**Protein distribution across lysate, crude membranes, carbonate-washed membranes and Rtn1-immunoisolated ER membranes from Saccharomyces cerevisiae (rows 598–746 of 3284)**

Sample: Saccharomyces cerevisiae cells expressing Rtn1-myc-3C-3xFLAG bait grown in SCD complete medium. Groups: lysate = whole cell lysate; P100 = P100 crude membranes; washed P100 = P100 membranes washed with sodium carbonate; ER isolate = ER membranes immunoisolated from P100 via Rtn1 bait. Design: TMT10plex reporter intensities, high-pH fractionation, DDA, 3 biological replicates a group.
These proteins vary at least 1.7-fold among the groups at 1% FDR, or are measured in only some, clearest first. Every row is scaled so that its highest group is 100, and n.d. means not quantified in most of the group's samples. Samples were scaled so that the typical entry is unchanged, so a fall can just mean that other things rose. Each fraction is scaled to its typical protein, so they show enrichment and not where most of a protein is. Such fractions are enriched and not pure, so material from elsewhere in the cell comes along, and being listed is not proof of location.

Dihydroxyacetone kinase 1 (DAK1): lysate = 100, P100 = 13, washed P100 = 9, ER isolate = 17; Ankyrin repeat-containing protein YCR051W (YCR051W): lysate = 100, P100 = 14, washed P100 = 8, ER isolate = 5; Tubulin-specific chaperone A (RBL2): lysate = 100, P100 = 18, washed P100 = 5, ER isolate = 5; Peroxisomal membrane protein PMP27 (PEX11): lysate = 12, P100 = 39, washed P100 = 86, ER isolate = 100; Adenylosuccinate synthetase (ADE12): lysate = 100, P100 = 23, washed P100 = 7, ER isolate = 9; Protein HMF1 (HMF1): lysate = 100, P100 = 17, washed P100 = 15, ER isolate = 3; [PSI+] induction protein 2 (PIN2): lysate = 12, P100 = 41, washed P100 = 100, ER isolate = 69; NADPH-dependent aldehyde reductase ARI1 (ARI1): lysate = 100, P100 = 10, washed P100 = 9, ER isolate = n.d.; Low affinity K(+) transporter 1 (KCH1): lysate = 11, P100 = 29, washed P100 = 64, ER isolate = 100; Alcohol dehydrogenase 1 (ADH1): lysate = 100, P100 = 9, washed P100 = 13, ER isolate = 3; Peroxisome assembly protein 22 (PEX22): lysate = 12, P100 = 24, washed P100 = 54, ER isolate = 100; Actin-related protein 2/3 complex subunit 4 (ARC19): lysate = 100, P100 = 68, washed P100 = 24, ER isolate = 6; Peptidyl-prolyl cis-trans isomerase CYP8 (CPR8): lysate = 13, P100 = 40, washed P100 = 100, ER isolate = 74; Enolase 2 (ENO2): lysate = 100, P100 = 13, washed P100 = 11, ER isolate = 7; Vitamin B6 transporter TPN1 (TPN1): lysate = 10, P100 = 22, washed P100 = 48, ER isolate = 100; Periplasmic acid trehalase ATH1 (ATH1): lysate = 9, P100 = 16, washed P100 = 35, ER isolate = 100; V-type proton ATPase subunit F (VMA7): lysate = 59, P100 = 20, washed P100 = 7, ER isolate = 100; GPI ethanolamine phosphate transferase 2 (LAS21): lysate = 18, P100 = 12, washed P100 = 24, ER isolate = 100; Glycosylphosphatidylinositol anchor biosynthesis protein 11 (GPI11): lysate = 8, P100 = 10, washed P100 = 22, ER isolate = 100; Methylenetetrahydrofolate reductase 2 (MET13): lysate = 100, P100 = 13, washed P100 = 9, ER isolate = 2; Divalent cation/proton antiporter GDT1 (GDT1): lysate = 11, P100 = 41, washed P100 = 100, ER isolate = 63; Histidine permease (HIP1): lysate = 13, P100 = 28, washed P100 = 66, ER isolate = 100; Ubiquitin carboxyl-terminal hydrolase 1 (UBP1): lysate = 13, P100 = 15, washed P100 = 19, ER isolate = 100; COX assembly mitochondrial protein (CMC1): lysate = 100, P100 = 49, washed P100 = 10, ER isolate = 12; Uncharacterized protein YKL063C (YKL063C): lysate = 13, P100 = 41, washed P100 = 100, ER isolate = 60.
Repressible acid phosphatase (PHO5): lysate = 100, P100 = 19, washed P100 = 3, ER isolate = 19; Malate dehydrogenase, peroxisomal (MDH3): lysate = 50, P100 = 100, washed P100 = 7, ER isolate = 19; Vacuolar zinc transporter COT1 (COT1): lysate = 12, P100 = 43, washed P100 = 100, ER isolate = 59; GTPase-activating protein GYP8 (GYP8): lysate = 7, P100 = 13, washed P100 = 27, ER isolate = 100; Large ribosomal subunit protein eL33A (RPL33A): lysate = 26, P100 = 58, washed P100 = 100, ER isolate = 11; High-affinity nicotinic acid transporter (TNA1): lysate = 14, P100 = 33, washed P100 = 51, ER isolate = 100; Phenylalanine--tRNA ligase beta subunit (FRS1): lysate = 100, P100 = 16, washed P100 = 8, ER isolate = 8; Vacuolar protein sorting-associated protein 62 (VPS62): lysate = 13, P100 = 31, washed P100 = 74, ER isolate = 100; Bud site selection protein RAX1 (RAX1): lysate = 11, P100 = 23, washed P100 = 54, ER isolate = 100; Peroxisomal biogenesis factor 3 (PEX3): lysate = 13, P100 = 41, washed P100 = 92, ER isolate = 100; Superoxide dismutase [Mn], mitochondrial (SOD2): lysate = 100, P100 = 7, washed P100 = 3, ER isolate = n.d.; Serine--tRNA ligase, cytoplasmic (SES1): lysate = 100, P100 = 12, washed P100 = 8, ER isolate = 8; Rhomboid-type serine protease 2 (RBD2): lysate = 13, P100 = 46, washed P100 = 100, ER isolate = 55; GTP-binding protein YPT32/YPT11 (YPT32): lysate = 13, P100 = 22, washed P100 = 54, ER isolate = 100; EKC/KEOPS complex subunit GON7 (GON7): lysate = 100, P100 = 23, washed P100 = 15, ER isolate = 5; Glycolipid 2-alpha-mannosyltransferase (KRE2): lysate = 14, P100 = 40, washed P100 = 100, ER isolate = 98; Glutathione transferase 3 (GTT3): lysate = 12, P100 = 21, washed P100 = 55, ER isolate = 100; Adenine phosphoribosyltransferase 1 (APT1): lysate = 100, P100 = 11, washed P100 = 5, ER isolate = 2; Argininosuccinate lyase (ARG4): lysate = 100, P100 = 12, washed P100 = 8, ER isolate = 15; UDP-N-acetylglucosamine pyrophosphorylase (QRI1): lysate = 100, P100 = 32, washed P100 = 10, ER isolate = 19; Fatty acid synthase subunit alpha (FAS2): lysate = 100, P100 = 86, washed P100 = 43, ER isolate = 15; FAS1 domain-containing protein YLR001C (YLR001C): lysate = 13, P100 = 40, washed P100 = 91, ER isolate = 100; High-affinity methionine permease (MUP1): lysate = 11, P100 = 32, washed P100 = 72, ER isolate = 100; Oligomycin resistance ATP-dependent permease YOR1 (YOR1): lysate = 14, P100 = 28, washed P100 = 66, ER isolate = 100; DNA-directed RNA polymerase I subunit RPA43 (RPA43): lysate = 97, P100 = 100, washed P100 = 11, ER isolate = 40.
Protein GLC8 (GLC8): lysate = 100, P100 = 14, washed P100 = 5, ER isolate = 2; Protease A inhibitor 3 (PAI3): lysate = 100, P100 = 15, washed P100 = 6, ER isolate = 13; Alpha-1,3-mannosyltransferase MNN1 (MNN1): lysate = 13, P100 = 47, washed P100 = 100, ER isolate = 89; S-adenosylmethionine decarboxylase proenzyme (SPE2): lysate = 100, P100 = 11, washed P100 = 9, ER isolate = n.d.; Ribosome biogenesis protein SLX9 (SLX9): lysate = 92, P100 = 100, washed P100 = 4, ER isolate = 28; Major facilitator superfamily domain-containing protein YCR023C (YCR023C): lysate = 11, P100 = 21, washed P100 = 49, ER isolate = 100; THO complex subunit THP2 (THP2): lysate = 100, P100 = 68, washed P100 = 3, ER isolate = 9; Glutamate--tRNA ligase, cytoplasmic (GUS1): lysate = 100, P100 = 17, washed P100 = 8, ER isolate = 7; Large ribosomal subunit protein uL2A (RPL2A): lysate = 26, P100 = 55, washed P100 = 100, ER isolate = 11; Hexokinase-1 (HXK1): lysate = 100, P100 = 13, washed P100 = 9, ER isolate = 2; Small glutamine-rich tetratricopeptide repeat-containing protein 2 (SGT2): lysate = 100, P100 = 18, washed P100 = 7, ER isolate = 5; S-formylglutathione hydrolase (YJL068C): lysate = 100, P100 = 15, washed P100 = 13, ER isolate = 14; Calcium-transporting ATPase 1 (PMR1): lysate = 13, P100 = 45, washed P100 = 100, ER isolate = 85; Probable transporter MCH4 (MCH4): lysate = 10, P100 = 19, washed P100 = 46, ER isolate = 100; Histidine--tRNA ligase, mitochondrial (HTS1): lysate = 100, P100 = 17, washed P100 = 6, ER isolate = 11; Putative methyltransferase YGR283C (YGR283C): lysate = 24, P100 = 48, washed P100 = 12, ER isolate = 100; DNA-directed RNA polymerase III subunit RPC9 (RPC17): lysate = 100, P100 = 59, washed P100 = 7, ER isolate = 43; Putative uncharacterized protein YLR173W (YLR173W): lysate = 13, P100 = 31, washed P100 = 72, ER isolate = 100; Large ribosomal subunit protein uL3 (RPL3): lysate = 21, P100 = 48, washed P100 = 100, ER isolate = 14; Phosphatidate cytidylyltransferase (CDS1): lysate = 11, P100 = 25, washed P100 = 16, ER isolate = 100; Zinc finger protein GIS2 (GIS2): lysate = 100, P100 = 56, washed P100 = 5, ER isolate = 9; Cell division control protein 48 (CDC48): lysate = 100, P100 = 41, washed P100 = 11, ER isolate = 73; Peptidyl-prolyl cis-trans isomerase C, mitochondrial (CPR3): lysate = 100, P100 = 23, washed P100 = 19, ER isolate = 9; Ribosomal RNA-processing protein 1 (RRP1): lysate = 26, P100 = 49, washed P100 = 11, ER isolate = 100; Actin-interacting protein 1 (AIP1): lysate = 100, P100 = 15, washed P100 = 8, ER isolate = 4.
Vitamin H transporter (VHT1): lysate = 12, P100 = 40, washed P100 = 88, ER isolate = 100; Nucleolar complex-associated protein 3 (NOC3): lysate = 19, P100 = 39, washed P100 = 15, ER isolate = 100; Inositol-3-phosphate synthase (INO1): lysate = 100, P100 = 11, washed P100 = 7, ER isolate = 5; Translationally-controlled tumor protein homolog (TMA19): lysate = 100, P100 = 32, washed P100 = 10, ER isolate = 4; Putative flavin carrier protein 3 (FLC3): lysate = 14, P100 = 19, washed P100 = 40, ER isolate = 100; Protein EMP47 (EMP47): lysate = 13, P100 = 42, washed P100 = 100, ER isolate = 57; Phosphoglycerate kinase (PGK1): lysate = 100, P100 = 20, washed P100 = 10, ER isolate = 14; Protein YPR117W (HOB2): lysate = 9, P100 = 19, washed P100 = 26, ER isolate = 100; Phosphoribosylaminoimidazole carboxylase (ADE2): lysate = 100, P100 = 30, washed P100 = 22, ER isolate = 13; Proteasome subunit beta type-3 (PUP3): lysate = 100, P100 = 32, washed P100 = 9, ER isolate = 3; Alpha-1,2-mannosyltransferase MNN5 (MNN5): lysate = 15, P100 = 44, washed P100 = 100, ER isolate = 98; Topoisomerase I damage affected protein 2 (TDA2): lysate = 19, P100 = 18, washed P100 = 6, ER isolate = 100; Large ribosomal subunit protein uL13A (RPL16A): lysate = 26, P100 = 61, washed P100 = 100, ER isolate = 10; Prefoldin subunit 5 (GIM5): lysate = 100, P100 = 25, washed P100 = 19, ER isolate = 3; Chitin synthase 3 (CHS3): lysate = 13, P100 = 40, washed P100 = 89, ER isolate = 100; Hexokinase-2 (HXK2): lysate = 100, P100 = 16, washed P100 = 10, ER isolate = 5; Large ribosomal subunit protein eL18A (RPL18A): lysate = 20, P100 = 56, washed P100 = 100, ER isolate = 15; 2-isopropylmalate synthase (LEU4): lysate = 100, P100 = 17, washed P100 = 14, ER isolate = 8; Mitochondrial nicotinamide adenine dinucleotide transporter 2 (YEA6): lysate = 10, P100 = 16, washed P100 = 32, ER isolate = 100; Nuclear migration protein JNM1 (JNM1): lysate = 13, P100 = 24, washed P100 = 49, ER isolate = 100; Nuclear and cytoplasmic polyadenylated RNA-binding protein PUB1 (PUB1): lysate = 100, P100 = 23, washed P100 = 8, ER isolate = 5; Iron transport multicopper oxidase FET5 (FET5): lysate = 14, P100 = 34, washed P100 = 77, ER isolate = 100; Vacuolar basic amino acid transporter 4 (VBA4): lysate = 13, P100 = 47, washed P100 = 100, ER isolate = 51; Aspartate--tRNA ligase, cytoplasmic (DPS1): lysate = 100, P100 = 14, washed P100 = 6, ER isolate = 11; 4-nitrophenylphosphatase (PHO13): lysate = 100, P100 = 11, washed P100 = 8, ER isolate = 27.
UPF0642 protein YBL028C (YBL028C): lysate = 53, P100 = 100, washed P100 = 12, ER isolate = 52; Putative uncharacterized oxidoreductase YGL039W (YGL039W): lysate = 100, P100 = 15, washed P100 = 12, ER isolate = 14; Methylenetetrahydrofolate reductase 1 (MET12): lysate = 100, P100 = 14, washed P100 = 9, ER isolate = 17; General amino acid permease AGP2 (AGP2): lysate = 11, P100 = 28, washed P100 = 53, ER isolate = 100; High-affinity potassium transport protein (TRK1): lysate = 14, P100 = 23, washed P100 = 49, ER isolate = 100; Ribosome biogenesis protein MAK21 (MAK21): lysate = 14, P100 = 25, washed P100 = 26, ER isolate = 100; High-affinity glutamine permease (GNP1): lysate = 15, P100 = 38, washed P100 = 95, ER isolate = 100; Non-histone protein 10 (NHP10): lysate = 100, P100 = 37, washed P100 = 9, ER isolate = 23; DSC E3 ubiquitin ligase complex subunit 3 (DSC3): lysate = 14, P100 = 43, washed P100 = 93, ER isolate = 100; Translation machinery-associated protein 17 (TMA17): lysate = 100, P100 = 62, washed P100 = 7, ER isolate = 12; Pyruvate carboxylase 2 (PYC2): lysate = 100, P100 = 21, washed P100 = 14, ER isolate = 12; tRNA (guanine-N(7)-)-methyltransferase non-catalytic subunit TRM82 (TRM82): lysate = 100, P100 = 24, washed P100 = 10, ER isolate = 1; Uncharacterized transporter ESBP6 (ESBP6): lysate = 13, P100 = 20, washed P100 = 48, ER isolate = 100; Alpha-1,2 mannosyltransferase KTR1 (KTR1): lysate = 13, P100 = 41, washed P100 = 100, ER isolate = 78; Protein GMH1 (GMH1): lysate = 11, P100 = 44, washed P100 = 100, ER isolate = 75; 25S rRNA (uridine(2634)-N(3))-methyltransferase (BMT5): lysate = 19, P100 = 41, washed P100 = 13, ER isolate = 100; L-2-aminoadipate reductase (LYS2): lysate = 100, P100 = 15, washed P100 = 12, ER isolate = 8; Protein SPT2 (SPT2): lysate = 78, P100 = 100, washed P100 = 8, ER isolate = 39; GTP-binding protein YPT31/YPT8 (YPT31): lysate = 15, P100 = 21, washed P100 = 52, ER isolate = 100; Protein EMP46 (EMP46): lysate = 13, P100 = 44, washed P100 = 100, ER isolate = 58; Phosphatidylinositol 4,5-bisphosphate 5-phosphatase INP54 (INP54): lysate = 14, P100 = 15, washed P100 = 28, ER isolate = 100; Aldehyde dehydrogenase 5, mitochondrial (ALD5): lysate = 100, P100 = 53, washed P100 = 9, ER isolate = 11; V-type proton ATPase subunit a, Golgi isoform (STV1): lysate = 16, P100 = 47, washed P100 = 100, ER isolate = 59; Amidophosphoribosyltransferase (ADE4): lysate = 100, P100 = 35, washed P100 = 22, ER isolate = 6; Chromatin-remodeling complex subunit IES6 (IES6): lysate = 100, P100 = 73, washed P100 = 15, ER isolate = 8.
Enolase 1 (ENO1): lysate = 100, P100 = 11, washed P100 = 8, ER isolate = 8; S-adenosylmethionine synthase 1 (SAM1): lysate = 100, P100 = 17, washed P100 = 17, ER isolate = 7; Pyridoxal phosphate homeostasis protein (YBL036C): lysate = 100, P100 = 13, washed P100 = 5, ER isolate = 4; Suppressor protein STM1 (STM1): lysate = 58, P100 = 100, washed P100 = 7, ER isolate = 27; Phosphopantetheine adenylyltransferase (CAB4): lysate = 100, P100 = 47, washed P100 = 10, ER isolate = 18; Topoisomerase I damage affected protein 11 (TDA11): lysate = 57, P100 = 100, washed P100 = 13, ER isolate = 52; Palmitoyltransferase AKR1 (AKR1): lysate = 12, P100 = 43, washed P100 = 100, ER isolate = 37; Ubiquitin-binding protein CUE5 (CUE5): lysate = 100, P100 = 65, washed P100 = 12, ER isolate = 16; Nicotinamidase (PNC1): lysate = 100, P100 = 44, washed P100 = 8, ER isolate = 7; Manganese transporter SMF1 (SMF1): lysate = 13, P100 = 16, washed P100 = 39, ER isolate = 100; Ribosome biogenesis protein ERB1 (ERB1): lysate = 14, P100 = 30, washed P100 = 16, ER isolate = 100; Delta-aminolevulinic acid dehydratase (HEM2): lysate = 100, P100 = 19, washed P100 = 12, ER isolate = 9; Protein TOM71 (TOM71): lysate = 17, P100 = 26, washed P100 = 60, ER isolate = 100; Ubiquitin domain-containing protein DSK2 (DSK2): lysate = 100, P100 = 29, washed P100 = 11, ER isolate = 20; Small ribosomal subunit protein eS27A (RPS27A): lysate = 57, P100 = 100, washed P100 = 9, ER isolate = 34; Alpha-1,3-mannosyltransferase MNT2 (MNT2): lysate = 10, P100 = 24, washed P100 = 58, ER isolate = 100; L-asparaginase 1 (ASP1): lysate = 100, P100 = 12, washed P100 = 11, ER isolate = 5; [PIN+] prion protein RNQ1 (RNQ1): lysate = 13, P100 = 39, washed P100 = 100, ER isolate = 46; High mobility group protein 1 (HMO1): lysate = 74, P100 = 58, washed P100 = 9, ER isolate = 100; Carboxypeptidase Y inhibitor (TFS1): lysate = 100, P100 = 16, washed P100 = 8, ER isolate = n.d.; Kinetochore protein SLK19 (SLK19): lysate = 100, P100 = 61, washed P100 = 14, ER isolate = 16; General amino acid permease AGP1 (AGP1): lysate = 15, P100 = 47, washed P100 = 100, ER isolate = 79; Alanine/arginine aminopeptidase (AAP1): lysate = 100, P100 = 14, washed P100 = 12, ER isolate = 16; Bile pigment transporter 1 (BPT1): lysate = 14, P100 = 36, washed P100 = 82, ER isolate = 100.